## Fatty acids and eicosanoids in mouse RAW 264.7 macrophages over 24 hours of Kdo2-lipid A and compactin treatment

Mouse RAW 264.7 macrophage-like cells were given Kdo2-lipid A (KLA), compactin, both together, or no treatment, and sampled at intervals from 30 minutes to 24 hours. KLA is a defined, highly pure form of bacterial endotoxin that activates macrophages through TLR4 and induces cyclooxygenase-2, which converts arachidonic acid into prostaglandins. Compactin (mevastatin) is a statin that blocks HMG-CoA reductase and so cholesterol synthesis. Free fatty acids, prostaglandins and HETEs were measured in the cells as molar amounts.

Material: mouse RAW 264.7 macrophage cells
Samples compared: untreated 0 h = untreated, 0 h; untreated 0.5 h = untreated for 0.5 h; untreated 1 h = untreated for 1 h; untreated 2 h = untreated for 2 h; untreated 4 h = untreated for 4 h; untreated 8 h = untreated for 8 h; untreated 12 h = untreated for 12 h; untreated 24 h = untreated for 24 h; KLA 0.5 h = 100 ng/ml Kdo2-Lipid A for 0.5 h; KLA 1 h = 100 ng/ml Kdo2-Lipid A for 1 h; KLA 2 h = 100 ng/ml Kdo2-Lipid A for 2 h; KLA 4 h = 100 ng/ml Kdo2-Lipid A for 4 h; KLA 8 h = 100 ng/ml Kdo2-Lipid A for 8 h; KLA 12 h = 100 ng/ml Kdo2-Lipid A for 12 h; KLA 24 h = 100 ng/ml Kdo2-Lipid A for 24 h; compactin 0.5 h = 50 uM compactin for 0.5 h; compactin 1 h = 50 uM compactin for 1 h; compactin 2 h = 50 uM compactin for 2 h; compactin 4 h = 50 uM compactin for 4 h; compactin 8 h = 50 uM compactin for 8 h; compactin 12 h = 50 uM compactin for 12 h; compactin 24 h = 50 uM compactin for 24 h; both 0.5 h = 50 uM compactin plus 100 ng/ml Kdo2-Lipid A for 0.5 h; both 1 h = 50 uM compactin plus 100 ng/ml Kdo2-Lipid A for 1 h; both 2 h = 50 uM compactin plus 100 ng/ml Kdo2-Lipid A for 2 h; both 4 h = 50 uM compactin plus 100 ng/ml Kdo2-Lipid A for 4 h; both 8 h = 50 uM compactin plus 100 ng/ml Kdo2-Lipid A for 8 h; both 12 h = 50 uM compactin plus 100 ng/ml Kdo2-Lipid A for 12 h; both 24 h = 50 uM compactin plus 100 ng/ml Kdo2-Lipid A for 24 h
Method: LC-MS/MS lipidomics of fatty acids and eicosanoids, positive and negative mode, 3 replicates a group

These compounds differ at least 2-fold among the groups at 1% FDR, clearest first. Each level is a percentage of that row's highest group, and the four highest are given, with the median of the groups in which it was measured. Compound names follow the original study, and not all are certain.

| molecule | levels |
| --- | --- |
| 15-deoxy-PGD2 | both 24 h (100), both 12 h (39), KLA 24 h (39), both 8 h (26), median of 29 (<1) |
| 11-HETE | KLA 8 h (100), both 8 h (83), KLA 12 h (81), both 12 h (69), median of 29 (11) |
| Arachidonic acid | untreated 2 h (100), compactin 12 h (99), compactin 4 h (97), both 12 h (96), median of 29 (74) |
| alpha-Linolenic acid | untreated 0 h (100), compactin 0.5 h (97), both 4 h (97), KLA 0.5 h (92), median of 29 (77) |
| EPA | KLA 1 h (100), untreated 0.5 h (99), untreated 0 h (91), compactin 0.5 h (90), median of 29 (69) |
| Palmitic acid | both 24 h (100), KLA 24 h (85), both 12 h (84), KLA 12 h (71), median of 29 (53) |

11-HETE, which cyclooxygenase can produce as a by-product, peaks 8 hours after KLA. 15-deoxy-PGD2, a dehydration product of PGD2, is highest after 24 hours of combined treatment, which fits late accumulation downstream of KLA-induced prostaglandin synthesis. Prostaglandins are largely secreted, so cell-associated amounts may not reflect total production.